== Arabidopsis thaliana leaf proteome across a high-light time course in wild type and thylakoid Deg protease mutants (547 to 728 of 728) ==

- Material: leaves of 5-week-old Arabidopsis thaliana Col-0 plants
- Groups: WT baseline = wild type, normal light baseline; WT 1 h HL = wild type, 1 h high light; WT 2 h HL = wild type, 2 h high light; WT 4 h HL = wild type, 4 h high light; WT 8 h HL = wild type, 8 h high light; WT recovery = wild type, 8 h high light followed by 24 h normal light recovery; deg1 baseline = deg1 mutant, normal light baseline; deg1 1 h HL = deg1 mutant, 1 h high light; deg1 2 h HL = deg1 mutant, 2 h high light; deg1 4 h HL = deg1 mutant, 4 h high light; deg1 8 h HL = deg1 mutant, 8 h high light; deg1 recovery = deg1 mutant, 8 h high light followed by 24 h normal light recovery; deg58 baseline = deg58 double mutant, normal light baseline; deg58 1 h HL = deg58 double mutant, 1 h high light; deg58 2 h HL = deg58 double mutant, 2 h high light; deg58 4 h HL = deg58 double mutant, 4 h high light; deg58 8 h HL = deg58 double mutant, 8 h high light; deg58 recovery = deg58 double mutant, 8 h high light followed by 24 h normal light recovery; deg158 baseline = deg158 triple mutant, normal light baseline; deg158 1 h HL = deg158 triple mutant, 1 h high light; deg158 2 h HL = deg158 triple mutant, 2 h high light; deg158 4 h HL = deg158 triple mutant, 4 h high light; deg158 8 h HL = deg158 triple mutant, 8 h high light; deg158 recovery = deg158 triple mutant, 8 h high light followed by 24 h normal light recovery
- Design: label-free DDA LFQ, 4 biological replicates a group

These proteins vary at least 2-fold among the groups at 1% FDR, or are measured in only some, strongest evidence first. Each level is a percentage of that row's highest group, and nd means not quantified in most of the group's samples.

gene,protein_name,WT baseline,WT 1 h HL,WT 2 h HL,WT 4 h HL,WT 8 h HL,WT recovery,deg1 baseline,deg1 1 h HL,deg1 2 h HL,deg1 4 h HL,deg1 8 h HL,deg1 recovery,deg58 baseline,deg58 1 h HL,deg58 2 h HL,deg58 4 h HL,deg58 8 h HL,deg58 recovery,deg158 baseline,deg158 1 h HL,deg158 2 h HL,deg158 4 h HL,deg158 8 h HL,deg158 recovery
BCCP1,"Biotin carboxyl carrier protein of acetyl-CoA carboxylase 1, chloroplastic",67,55,74,88,75,55,67,55,65,84,57,55,67,69,81,71,63,34,57,83,61,100,61,49
PAP10,"Probable plastid-lipid-associated protein 10, chloroplastic",56,56,65,52,67,62,80,76,78,70,82,91,54,48,57,46,56,66,88,75,61,81,71,100
GRF6,14-3-3-like protein G-BOX factor 14 lambda,48,61,42,100,71,56,nd,18,49,95,29,35,47,54,49,75,71,61,nd,58,57,83,64,60
AP4M,AP-4 complex subunit mu,41,100,78,87,95,100,57,81,87,92,87,69,88,81,91,76,92,100,38,67,62,87,68,73
PSAK,"Photosystem I reaction center subunit psaK, chloroplastic",100,61,69,81,79,58,73,52,61,71,55,49,98,62,63,61,68,64,71,53,69,56,47,48
SCPL46,Serine carboxypeptidase-like 46,53,56,56,78,76,100,64,62,55,60,57,56,46,54,40,82,63,87,54,49,62,67,40,66
PRXQ,"Peroxiredoxin Q, chloroplastic",48,100,51,75,59,60,55,61,54,64,50,62,58,77,56,62,53,58,51,73,56,62,50,58
MSRB2,"Peptide methionine sulfoxide reductase B2, chloroplastic",67,92,83,81,73,100,68,41,60,65,61,75,81,65,65,76,65,75,59,65,52,61,57,62
At4g12770/AUXI1,Auxilin-related protein 2,63,69,74,58,59,nd,84,65,58,45,97,45,78,52,100,53,81,nd,nd,65,72,80,66,80
PAP11,"Probable plastid-lipid-associated protein 11, chloroplastic",nd,80,nd,nd,nd,73,88,77,36,36,55,77,69,57,nd,nd,nd,100,nd,nd,nd,nd,nd,70
ABC1K7,"Protein ACTIVITY OF BC1 COMPLEX KINASE 7, chloroplastic",nd,41,55,54,75,66,48,40,47,59,68,71,57,43,43,51,56,100,nd,41,69,67,84,58
BGAL8,Beta-galactosidase 8,68,55,60,57,66,60,53,68,50,60,56,64,47,100,61,59,60,74,53,51,52,51,50,52
FKBP16-1,"Peptidyl-prolyl cis-trans isomerase FKBP16-1, chloroplastic",59,63,57,45,34,41,80,63,83,76,50,65,69,100,64,45,43,36,88,87,79,71,60,64
NSP1,Thiohydroximate-O-sulfate sulfur/sulfate-lyase (nitrile-forming) NSP1,54,41,52,80,56,63,52,71,72,100,83,70,50,47,45,58,49,59,61,77,53,85,79,79
CP29A,"29 kDa ribonucleoprotein, chloroplastic",100,62,75,52,53,64,87,66,83,56,92,62,90,49,76,64,78,57,86,70,76,54,77,65
RNU1,U1 small nuclear ribonucleoprotein 70 kDa,71,70,58,45,47,42,87,70,90,63,90,59,73,63,78,47,55,59,79,69,100,72,64,61
At1g22430,Alcohol dehydrogenase-like 1,50,70,66,56,42,68,87,80,86,57,65,95,100,70,71,58,70,70,65,83,90,67,96,71
At5g03370,acylphosphatase,nd,48,nd,63,57,40,42,52,nd,34,45,58,66,100,51,47,57,54,nd,nd,nd,43,nd,34
HIRD11,Dehydrin HIRD11,43,56,54,51,54,69,40,53,65,62,59,66,55,49,46,61,82,57,48,61,66,75,100,63
CLPP2,"ATP-dependent Clp protease proteolytic subunit 2, mitochondrial",32,74,53,51,42,76,57,62,39,51,58,42,100,40,89,38,54,62,30,45,39,49,50,63
AGD9,Probable ADP-ribosylation factor GTPase-activating protein AGD9,64,80,76,73,67,58,79,74,65,69,81,39,78,63,100,70,88,59,52,58,77,59,72,41
At4g39150,AT4g39150/T22F8_50,43,100,66,77,76,58,70,66,59,67,69,76,76,86,80,71,71,91,60,79,44,71,60,68
CYP71B6,Cytochrome P450 71B6,nd,50,69,53,62,100,nd,50,nd,38,40,50,50,96,33,59,67,99,nd,62,90,45,80,65
THF1,"Protein THYLAKOID FORMATION 1, chloroplastic",50,85,50,100,62,47,55,56,58,80,46,48,55,72,46,57,43,55,56,76,67,85,47,65
RPL19C,Large ribosomal subunit protein eL19y,62,61,73,52,51,61,73,63,82,61,50,65,100,87,86,72,77,47,45,30,47,47,47,61
At4g39680,SAP domain-containing protein,80,61,71,64,67,39,72,63,73,71,61,43,76,59,82,56,72,53,97,78,100,73,74,52
FLA10,Fasciclin-like arabinogalactan protein 10,71,89,76,57,nd,63,79,87,73,nd,100,58,46,51,69,31,58,45,nd,nd,nd,40,75,54
PYG7,"Tetratricopeptide repeat domain-containing protein PYG7, chloroplastic",55,61,45,88,71,50,36,53,43,79,41,60,42,67,47,60,49,52,43,100,47,74,47,63
RPS20B,Small ribosomal subunit protein uS10y,64,72,70,83,91,84,42,64,74,73,76,72,69,76,65,100,90,86,58,63,70,77,73,60
BGAL3,Beta-galactosidase 3,nd,16,30,26,21,20,49,39,nd,30,33,34,17,22,31,27,24,30,90,100,21,33,25,78
MT-CYB,Cytochrome b,54,60,77,67,58,85,79,94,68,41,85,69,33,39,80,59,65,61,60,91,80,61,71,100
FAHD1,"Oxaloacetate tautomerase FAHD1, mitochondrial",89,99,71,86,87,76,61,44,62,62,64,73,88,74,76,78,54,100,46,64,45,75,57,54
M3KE1/MAP3KE2,MAP3K epsilon protein kinase 1,nd,78,nd,71,70,80,nd,nd,82,86,76,86,85,68,83,77,74,81,100,90,nd,86,nd,83
At1g07440,Tropinone reductase homolog At1g07440,57,65,66,59,64,100,70,59,57,50,73,71,51,51,62,63,64,100,56,49,43,49,49,62
STN8,"Serine/threonine-protein kinase STN8, chloroplastic",100,50,72,44,31,61,81,75,58,64,56,88,76,79,79,64,43,47,92,73,54,66,53,53
psaC,Photosystem I iron-sulfur center,53,100,77,69,74,66,63,35,39,41,55,53,68,68,68,64,76,65,35,44,36,40,32,44
KCS19,3-ketoacyl-CoA synthase 19,48,100,51,nd,nd,nd,62,50,67,48,36,50,58,nd,89,54,nd,nd,73,58,64,51,45,43
PLAT1,PLAT domain-containing protein 1,76,75,78,71,77,91,65,62,62,53,87,81,79,100,61,65,88,99,64,60,49,60,59,67
RFS5,Probable galactinol--sucrose galactosyltransferase 5,nd,76,46,58,67,35,92,65,71,75,68,56,42,41,49,66,56,74,72,100,72,75,78,55
NBP35,Cytosolic Fe-S cluster assembly factor NBP35,87,52,96,66,84,78,33,84,97,85,75,82,86,90,97,90,93,83,90,73,83,80,83,100
PLC1,Phosphoinositide phospholipase C 1,67,79,68,76,72,57,60,75,62,80,74,55,63,70,75,76,60,45,100,69,79,68,74,70
IQD32,Protein IQ-DOMAIN 32,52,77,57,43,55,37,54,53,40,75,47,46,64,100,62,45,66,33,85,47,71,55,32,35
RPS23B/RPS23A,Small ribosomal subunit protein uS12y,82,83,71,47,67,66,68,75,71,42,96,73,84,55,84,69,75,47,97,85,100,60,96,77
FTSH11,"ATP-dependent zinc metalloprotease FTSH 11, chloroplastic/mitochondrial",78,48,69,52,65,100,72,70,67,62,78,80,80,70,67,67,78,93,73,61,77,59,93,77
At1g53120,RNA-binding S4 domain-containing protein,nd,60,49,43,40,62,47,46,nd,54,42,76,39,100,58,65,51,94,nd,60,nd,50,42,71
RPL27C,Large ribosomal subunit protein eL27x,41,76,75,61,79,59,71,89,93,100,66,69,72,69,84,86,67,59,63,88,75,81,79,92
At5g61510,Probable quinone oxidoreductase,48,58,51,60,59,70,100,63,41,57,43,43,45,61,45,58,48,52,72,51,53,61,33,58
CLPP4,"ATP-dependent Clp protease proteolytic subunit 4, chloroplastic",100,52,48,59,52,49,56,55,54,60,49,49,58,49,57,53,41,46,66,60,65,58,48,59
GLUTRBP,"Glutamyl-tRNA reductase-binding protein, chloroplastic",81,94,85,55,55,40,92,77,90,88,68,75,95,87,82,70,55,45,79,73,91,75,100,70
At4g33625,At4g33625,85,96,62,67,79,44,86,63,64,65,57,55,61,61,61,48,52,41,100,61,86,69,65,49
At4g30140,GDSL esterase/lipase At4g30140,56,55,50,67,70,66,74,54,85,83,87,100,48,37,65,47,65,62,68,91,67,69,73,83
At2g20960,PEARLI 4 protein,54,100,64,88,88,78,nd,81,82,61,66,38,61,86,99,77,90,48,64,66,86,74,66,60
At2g41950,At2g41950/T6D20.26,76,53,47,77,100,74,53,42,71,60,61,74,88,94,67,82,98,80,46,59,nd,66,56,46
HEL,Hevein-like preproprotein,nd,61,nd,63,73,85,52,46,52,75,54,44,46,50,52,55,35,67,100,84,47,83,40,83
AK2,"Aspartokinase 2, chloroplastic",64,67,58,72,71,55,49,59,64,74,56,48,67,100,77,82,66,56,43,47,46,58,53,51
HMGB3/HMGB2,High mobility group B protein 3,59,53,52,77,79,52,40,50,58,95,97,64,40,55,52,60,100,55,56,48,80,84,59,64
ADNT1,Mitochondrial adenine nucleotide transporter ADNT1,58,53,78,82,87,82,52,66,64,87,66,77,74,73,75,86,75,81,57,53,44,100,72,81
AGP31,Non-classical arabinogalactan protein 31,67,65,63,62,55,59,68,64,72,69,81,100,75,69,72,50,68,61,80,70,90,65,90,98
LAP2,"Leucine aminopeptidase 2, chloroplastic",100,49,48,33,56,44,59,48,37,34,50,61,39,43,43,40,47,60,73,48,45,49,48,40
At5g66420,AT5g66420/K1F13_7,100,43,60,70,44,61,52,43,51,37,55,50,63,65,49,64,61,61,70,49,58,48,45,42
AT4G16060,,68,100,63,73,65,59,61,68,61,43,52,72,72,79,71,81,54,67,66,67,65,54,53,60
FPS1,"Farnesyl pyrophosphate synthase 1, mitochondrial",46,86,56,95,76,75,49,84,55,90,79,86,62,100,63,81,77,83,46,88,43,86,73,100
CUL1,Cullin-1,51,46,63,88,66,65,49,81,61,92,100,51,54,76,78,74,71,68,68,66,50,88,83,84
HEMA1,"Glutamyl-tRNA reductase 1, chloroplastic",74,86,85,65,55,58,74,70,85,82,60,70,81,100,90,84,58,71,81,72,84,76,48,66
HACL,2-hydroxyacyl-CoA lyase,72,79,69,73,64,100,61,67,64,59,62,70,60,78,60,65,80,92,41,65,34,57,56,62
RPS10A,Small ribosomal subunit protein eS10z,71,84,69,76,70,42,61,79,63,100,44,50,71,85,65,73,41,58,73,87,77,82,52,69
EIF4B2,Eukaryotic translation initiation factor 4B2,91,100,76,80,63,67,77,78,77,62,68,48,85,87,83,73,65,56,82,66,87,67,63,57
AOC1,"Allene oxide cyclase 1, chloroplastic",38,49,41,82,70,86,55,100,66,69,64,86,41,51,57,58,73,86,67,60,52,75,75,100
CYS4,Cysteine proteinase inhibitor 4,60,84,90,99,63,50,64,67,72,73,39,39,87,72,85,82,52,48,74,59,84,100,41,49
AGD12,ADP-ribosylation factor GTPase-activating protein AGD12,77,84,71,73,65,34,42,54,nd,53,44,54,80,100,58,80,99,93,nd,73,64,84,nd,65
CURT1B,"Protein CURVATURE THYLAKOID 1B, chloroplastic",53,62,58,100,76,73,65,50,58,82,57,61,62,61,58,72,59,68,54,66,50,76,51,63
At3g16850,Pectin lyase-like superfamily protein,39,63,59,54,96,100,38,51,47,48,65,93,37,48,50,74,78,83,38,50,46,51,92,54
FTRA2,"Ferredoxin-thioredoxin reductase subunit A2, chloroplastic",55,66,71,58,51,77,85,66,65,40,58,67,100,51,64,50,43,60,79,84,77,52,71,76
HDA19,Histone deacetylase 19,67,76,63,37,49,61,nd,59,75,52,64,57,48,65,75,54,62,67,nd,nd,100,35,64,72
At3g14920,Peptide N-acetyl-beta-D-glucosaminyl asparaginase amidase A N-terminal domain-containing protein,71,nd,87,56,52,73,85,59,55,49,68,50,63,nd,57,57,78,84,50,87,100,60,65,64
CSN3,COP9 signalosome complex subunit 3,nd,65,86,59,82,49,45,75,89,74,36,71,70,100,64,78,83,69,52,93,54,86,62,83
SOT17,Cytosolic sulfotransferase 17,75,64,64,100,92,64,44,68,74,81,66,64,64,59,80,77,75,59,45,63,45,77,53,77
MVD1,"Diphosphomevalonate decarboxylase MVD1, peroxisomal",71,73,79,97,79,78,76,75,72,91,87,37,80,94,88,80,75,77,77,67,77,86,61,100
CHUP1,"Protein CHUP1, chloroplastic",95,59,77,60,66,62,79,69,65,74,67,65,70,56,68,45,53,59,100,69,88,73,78,81
VIK,Serine/threonine-protein kinase VIK,37,93,48,86,82,74,59,70,42,63,62,78,67,92,86,66,76,100,53,60,53,84,46,74
ANN2,Annexin D2,52,72,57,100,80,57,47,66,50,80,67,54,56,71,53,68,61,51,36,70,49,92,57,62
At2g44230,At2g44230/F4I1.4,35,43,85,64,61,52,78,74,76,84,81,46,46,48,72,48,75,41,100,69,70,52,71,50
At4g29680,Alkaline-phosphatase-like family protein,66,79,70,61,59,88,63,70,49,44,80,95,68,64,66,55,74,100,60,70,69,45,81,76
At1g02475,Polyketide cyclase/dehydrase and lipid transport superfamily protein,65,81,49,88,92,87,51,47,46,56,71,71,52,77,54,66,73,100,62,54,42,67,42,78
GRF1,14-3-3-like protein GF14 chi,54,73,46,100,69,42,48,59,49,89,46,50,56,74,50,73,46,49,63,78,59,91,56,54
FKBP65,Peptidyl-prolyl cis-trans isomerase FKBP65,98,56,nd,45,60,75,82,96,86,54,83,81,68,50,61,61,80,49,91,74,86,71,100,55
LHCA6,"Photosystem I chlorophyll a/b-binding protein 6, chloroplastic",68,68,68,91,87,82,47,54,45,70,54,70,66,90,73,70,63,100,46,56,43,60,44,60
CLPT2,"ATP-dependent Clp protease ATP-binding subunit CLPT2, chloroplastic",57,61,54,100,74,67,58,52,53,81,61,59,64,52,54,73,61,77,44,71,42,76,54,62
RPS27AC/RPS27AB/RPS27AA,Ubiquitin-ribosomal protein eS31x fusion protein,80,62,74,56,50,54,98,60,78,59,61,77,81,56,51,57,67,49,74,83,100,60,85,51
PIP1-2,Aquaporin PIP1-2,55,60,69,71,62,61,59,75,68,69,79,85,58,65,61,56,79,68,42,73,62,68,100,67
STKL1,Transcription factor STKL1,58,nd,nd,nd,nd,nd,nd,nd,nd,nd,48,37,61,nd,nd,46,nd,nd,nd,nd,100,64,nd,46
At2g32600,At2g32600/T26B15.16,100,55,70,40,46,40,63,54,70,61,56,54,65,48,73,51,68,48,76,43,64,44,44,54
GAPC1,"Glyceraldehyde-3-phosphate dehydrogenase GAPC1, cytosolic",100,57,56,58,57,64,60,57,58,50,61,56,59,46,55,54,58,60,78,51,68,49,75,53
TDX,TPR repeat-containing thioredoxin TDX,26,53,100,57,nd,57,nd,69,83,48,54,nd,51,58,67,nd,nd,nd,nd,55,55,57,61,nd
AT3G48720,,36,75,54,65,69,59,47,63,55,56,65,70,67,100,75,86,80,70,57,65,58,64,52,51
SEC13B,Protein transport protein SEC13 homolog B,nd,53,58,79,90,100,49,83,77,65,80,79,61,64,64,84,99,97,nd,71,80,78,80,53
UMK3,UMP-CMP kinase 3,58,78,72,83,72,61,78,67,58,67,53,39,100,96,79,73,65,55,70,74,73,72,61,56
At2g32520,Alpha/beta-Hydrolases superfamily protein,67,70,78,91,85,92,49,63,53,65,55,62,96,62,75,79,84,100,62,52,53,59,69,62
At2g47060,Probable receptor-like protein kinase At2g47060,100,69,98,66,63,59,79,84,68,69,63,58,73,62,84,71,55,46,81,71,92,60,59,50
AATP1,"ADP,ATP carrier protein 1, chloroplastic",49,65,62,54,69,71,54,61,68,85,83,97,59,86,72,71,84,83,62,65,64,73,100,99
LTP1,Non-specific lipid-transfer protein 1,67,100,72,77,72,57,67,48,56,54,49,55,84,91,82,59,69,67,56,63,61,56,37,43
PPD2,"PsbP domain-containing protein 2, chloroplastic",89,75,57,100,82,71,92,72,70,50,75,63,87,57,78,57,57,81,68,61,60,73,60,62
NTF2,Nuclear transport factor 2,74,92,80,85,68,58,80,74,73,73,61,52,78,74,80,77,72,43,81,100,75,82,71,61
AGD5,ADP-ribosylation factor GTPase-activating protein AGD5,75,75,67,81,75,48,47,61,52,59,55,45,60,100,82,66,52,59,51,63,55,68,50,44
AT4G29260,,54,79,46,57,67,65,55,55,51,64,48,63,75,100,54,63,63,75,62,47,67,59,51,56
RPL30C/RPL30A,Large ribosomal subunit protein eL30x,51,100,81,53,49,51,88,67,60,54,57,53,70,95,84,52,49,61,69,83,66,48,44,61
UGT71B7,UDP-glycosyltransferase 71B7,nd,72,nd,nd,53,86,85,60,nd,42,71,73,67,79,nd,51,93,100,nd,50,nd,51,46,89
CYP19-4,Peptidyl-prolyl cis-trans isomerase CYP19-4,91,48,79,67,63,77,82,64,91,59,62,59,83,60,59,59,61,54,100,63,86,56,65,53
LACS6,"Long chain acyl-CoA synthetase 6, peroxisomal",55,62,63,56,69,92,57,59,63,46,60,68,53,71,64,65,64,100,61,47,52,50,64,65
RPL10AA/RPL10AC,Large ribosomal subunit protein uL1z,45,71,64,78,91,100,41,53,60,74,67,64,47,60,59,81,70,71,42,82,62,71,91,84
At3g11930,UspA domain-containing protein,61,47,67,77,59,55,80,76,98,76,58,64,76,56,72,68,52,50,92,100,91,85,81,71
UGD4,UDP-glucose 6-dehydrogenase 4,63,77,77,74,64,67,67,64,57,67,72,62,100,61,75,65,76,55,49,56,57,46,60,52
P23-1,Co-chaperone protein p23-1,77,96,99,50,82,93,78,72,83,82,73,67,100,82,87,89,85,64,84,66,75,76,72,59
PSBQ1,"Oxygen-evolving enhancer protein 3-1, chloroplastic",59,69,61,100,75,58,55,53,54,61,46,48,70,71,59,69,54,59,50,61,55,67,41,49
CXE12,Probable carboxylesterase 12,87,56,73,59,78,100,57,62,66,61,71,80,58,46,49,61,63,98,61,64,79,61,87,74
At5g45950,GDSL esterase/lipase At5g45950,60,69,70,89,77,73,62,68,82,99,88,77,73,49,75,82,100,84,63,86,74,94,92,81
TIF3D1,Eukaryotic translation initiation factor 3 subunit D,76,58,71,58,49,56,100,76,94,80,96,71,51,47,60,64,63,47,89,100,88,64,91,65
At1g29350,RNA polymerase II degradation factor-like protein (DUF1296),56,77,72,71,78,87,83,73,65,58,81,71,71,100,73,73,93,53,46,61,65,51,98,53
AGAL1,Alpha-galactosidase 1,63,95,86,56,86,100,62,72,69,62,71,64,69,76,85,65,75,84,61,63,61,49,59,79
UGE1,Bifunctional UDP-glucose 4-epimerase and UDP-xylose 4-epimerase 1,42,62,74,69,50,93,59,88,55,50,73,49,66,66,100,76,75,70,62,75,62,73,78,87
At1g80030,AT1G80030 protein,76,62,87,44,44,73,65,74,69,69,72,72,100,58,66,67,59,47,71,72,70,64,74,81
SWEET11,Bidirectional sugar transporter SWEET11,73,71,51,57,72,nd,73,80,90,54,52,65,93,77,73,56,55,39,100,98,87,56,49,54
TET8,Tetraspanin-8,nd,57,50,65,56,72,69,62,60,62,46,65,50,44,58,44,57,76,100,76,74,93,78,79
DXS,"1-deoxy-D-xylulose-5-phosphate synthase, chloroplastic",83,62,87,60,41,57,73,70,87,72,65,76,74,79,79,82,62,67,64,73,100,68,65,64
TMN1,Transmembrane 9 superfamily member 1,79,69,75,52,58,53,71,78,86,53,62,57,71,55,76,54,70,47,69,70,86,61,100,68
CDC48A,Cell division control protein 48 homolog A,84,59,80,67,59,74,74,67,100,67,68,51,68,49,75,64,68,54,61,61,99,68,71,61
FSD1,"Superoxide dismutase [Fe] 1, chloroplastic",63,53,61,100,91,84,48,47,55,67,58,66,62,55,52,86,71,80,59,63,50,81,61,61
CSY4,"Citrate synthase 4, mitochondrial",60,73,73,100,95,76,60,71,60,80,77,74,65,70,62,83,76,80,47,82,65,86,74,76
At4g02860,Uncharacterized protein At4g02860,83,88,60,73,83,81,67,75,83,85,87,58,73,60,100,64,78,40,64,84,86,74,67,77
At3g19320,Leucine-rich repeat (LRR) family protein,80,nd,78,88,nd,100,62,75,63,69,59,72,64,69,76,65,65,69,65,74,41,63,nd,70
At5g15910,NAD(P)-binding Rossmann-fold superfamily protein,nd,69,nd,100,67,73,94,73,75,93,77,56,45,63,60,64,45,68,56,60,63,83,64,84
CPP1,"Protein CHAPERONE-LIKE PROTEIN OF POR1, chloroplastic",68,84,58,84,86,71,48,64,60,83,73,97,81,81,62,83,79,100,61,67,59,72,80,92
PRA1B1,PRA1 family protein B1,79,52,76,82,64,55,80,79,79,81,89,49,60,59,71,67,65,40,63,97,83,100,84,65
PPD4,"PsbP domain-containing protein 4, chloroplastic",61,63,74,100,79,77,63,55,54,65,60,63,66,48,60,72,64,74,48,59,47,76,56,66
RPP2B,Large ribosomal subunit protein P2y,93,82,68,60,60,71,81,50,62,64,58,61,98,78,67,67,68,66,100,55,75,43,73,50
GPX2,Probable glutathione peroxidase 2,54,46,69,98,90,75,62,59,60,92,77,79,77,70,79,95,82,79,70,72,68,100,68,82
HIT4,Protein HEAT INTOLERANT 4,84,46,73,51,51,50,79,66,74,60,58,66,54,64,66,54,47,49,100,63,86,50,77,58
TUBB9,Tubulin beta-9 chain,100,82,75,79,96,71,69,75,80,90,75,50,72,87,90,76,79,41,75,53,76,81,56,68
At3g45190,SIT4 phosphatase-associated family protein,75,96,44,79,82,61,72,66,70,81,50,78,72,100,88,69,91,83,96,75,82,73,56,72
RPL17B,Large ribosomal subunit protein uL22y,72,70,62,100,86,49,58,72,70,86,55,43,63,68,66,56,58,48,72,83,76,89,70,66
At5g12950,Proline-tRNA ligase (DUF1680),92,55,64,58,51,48,98,80,77,77,58,68,72,59,65,53,65,58,86,100,93,69,66,65
CINV1/CINV2,Alkaline/neutral invertase CINV1,100,60,54,56,50,62,76,84,67,74,63,69,69,71,69,61,70,62,90,85,90,71,75,73
CRK2,Cysteine-rich receptor-like protein kinase 2,100,66,90,50,46,52,93,87,58,48,63,46,69,49,78,51,43,nd,80,70,94,42,51,59
At5g22880,Histone H2B.10,55,66,55,77,77,56,68,68,70,84,69,64,62,100,86,72,71,48,93,66,76,76,62,71
AMPD,AMP deaminase,78,68,75,50,52,77,64,83,80,49,87,66,74,78,89,49,77,79,68,96,89,55,96,100
TIM17-2,Mitochondrial import inner membrane translocase subunit TIM17-2,nd,59,81,56,55,49,84,57,66,48,56,nd,62,54,58,55,73,61,48,49,100,52,76,58
AKRP,"Ankyrin repeat domain-containing protein, chloroplastic",86,55,81,nd,58,50,nd,nd,nd,76,48,22,28,42,nd,100,57,26,nd,59,nd,83,67,72
AT3G28300,,80,85,71,71,95,71,70,100,69,77,77,71,79,55,80,78,86,46,82,82,80,73,95,98
At3g57990,Uncharacterized protein,65,77,71,75,81,nd,76,59,75,79,100,47,64,78,63,46,92,72,75,58,72,84,90,59
RPS17C,Small ribosomal subunit protein eS17x,75,84,85,53,46,nd,100,93,90,56,68,50,85,73,80,55,49,nd,72,97,73,60,64,62
At2g45300,"3-phosphoshikimate 1-carboxyvinyltransferase, chloroplastic",nd,39,31,53,100,94,nd,46,53,58,47,62,47,41,38,57,57,38,42,64,54,55,51,40
SKIP,SNW/SKI-interacting protein,83,80,86,51,55,67,87,82,70,56,72,59,100,74,81,84,87,77,73,56,82,73,48,56
At3g19340,Aminopeptidase (DUF3754),49,73,75,90,79,62,67,72,69,95,66,60,48,65,66,80,68,62,51,96,65,100,63,83
psaD1,"Photosystem I reaction center subunit II-1, chloroplastic",99,78,76,89,85,76,74,79,85,83,48,47,100,84,90,77,66,54,85,63,78,74,51,60
RPS21B,Small ribosomal subunit protein eS21z,64,60,80,81,57,54,100,51,64,72,58,48,85,53,99,88,85,48,49,62,55,82,58,47
CDKA-1,Cyclin-dependent kinase A-1,nd,61,76,100,64,58,47,62,51,66,63,54,45,61,67,66,65,46,46,68,44,52,54,64
ycf3,Photosystem I assembly protein Ycf3,34,34,nd,32,18,36,33,29,34,42,28,64,34,100,22,41,25,40,20,31,27,36,30,41
At5g47030,"ATP synthase subunit delta', mitochondrial",84,90,88,82,77,80,76,62,62,66,51,62,100,74,74,87,71,69,78,58,57,64,54,48
ENODL13,Early nodulin-like protein 13,86,61,82,62,52,60,74,66,77,58,62,66,77,74,69,65,72,63,66,52,100,60,81,47
AT3G55220,,57,66,85,58,60,58,53,72,85,62,92,93,76,65,60,46,75,56,81,71,87,70,100,76
At2g43630,Nucleusenvelope protein,53,86,64,93,86,78,61,47,61,79,50,100,74,68,62,67,87,85,52,73,50,70,57,75
QCR6-1,"Cytochrome b-c1 complex subunit 6-1, mitochondrial",nd,80,nd,69,70,48,55,nd,nd,50,nd,nd,100,76,nd,68,nd,67,57,67,nd,75,nd,48
TBL31,Protein trichome birefringence-like 31,36,nd,37,nd,nd,50,nd,53,nd,40,nd,nd,nd,nd,55,70,nd,nd,35,nd,nd,nd,100,nd
At5g17670,GPI inositol-deacylase,55,66,66,64,69,87,82,78,69,64,93,94,49,57,67,75,70,87,82,76,72,63,100,83
SEC23B,Protein transport protein SEC23 B,100,90,86,67,66,64,51,83,66,60,51,64,93,85,86,62,70,95,77,47,nd,47,nd,nd
GSTF8,"Glutathione S-transferase F8, chloroplastic",48,66,55,87,65,60,48,60,59,82,54,63,53,66,51,63,54,72,61,77,63,100,67,76
At2g19680,Copia-like retroelement pol polyprotein,nd,76,36,nd,79,100,54,46,nd,nd,48,nd,nd,41,nd,63,nd,76,nd,54,nd,67,42,nd
CSN1,COP9 signalosome complex subunit 1,48,77,48,88,74,62,50,82,61,78,56,70,58,87,71,90,56,74,nd,100,nd,69,100,86
MORF8,"Multiple organellar RNA editing factor 8, chloroplastic/mitochondrial",57,75,50,52,71,67,65,65,52,59,86,85,84,75,63,67,98,100,50,69,64,71,82,65
KTI5,Kunitz trypsin inhibitor 5,57,79,77,77,74,74,85,80,57,83,77,83,96,68,77,49,67,82,65,98,61,75,98,100
At2g03420,Uncharacterized protein At2g03420,nd,39,23,49,42,38,28,31,32,80,29,34,44,47,36,50,33,34,44,55,35,100,26,40
FLA18,Fasciclin-like arabinogalactan protein 18,nd,100,92,55,56,80,79,59,nd,50,72,nd,78,76,61,55,52,nd,nd,nd,nd,59,nd,nd
At5g10050,3-oxoacyl-[acyl-carrier-protein] reductase,nd,nd,23,38,nd,38,nd,nd,59,72,nd,61,44,97,100,78,41,nd,94,86,87,71,53,nd
CBL9/CBL1,Calcineurin B-like protein 9,nd,65,59,59,75,nd,67,57,61,50,53,68,64,54,53,48,59,40,100,57,nd,nd,55,62
LEA14,Probable desiccation-related protein LEA14,100,46,53,49,43,44,30,26,nd,33,39,22,45,29,52,57,42,35,36,41,34,28,40,44
At5g38840,FHA domain-containing protein,nd,nd,nd,nd,86,nd,nd,nd,nd,nd,nd,84,nd,77,41,98,54,100,nd,nd,nd,nd,nd,nd
AT4G39040,,nd,46,66,39,51,62,100,55,80,54,64,63,53,45,50,58,72,42,50,42,nd,59,73,64
VPS35B,Vacuolar protein sorting-associated protein 35B,100,66,nd,nd,nd,40,77,55,64,nd,45,55,53,52,87,62,57,47,nd,nd,nd,nd,50,nd
CALS3,Callose synthase 3,nd,86,nd,nd,76,74,87,86,68,nd,92,82,nd,71,nd,73,78,72,100,68,94,83,77,81
At2g34930,Disease resistance family protein / LRR family protein,65,73,86,91,48,nd,93,nd,81,65,83,74,82,75,67,61,nd,58,nd,98,63,65,nd,100
RPS28A,Small ribosomal subunit protein eS28z/eS28y,66,nd,nd,nd,nd,nd,87,69,61,nd,nd,nd,nd,nd,nd,nd,100,nd,80,66,84,nd,89,nd
PPCS1,Phosphopantothenate--cysteine ligase 1,nd,85,85,100,78,66,72,91,84,84,62,73,65,71,73,77,54,65,nd,59,nd,87,77,96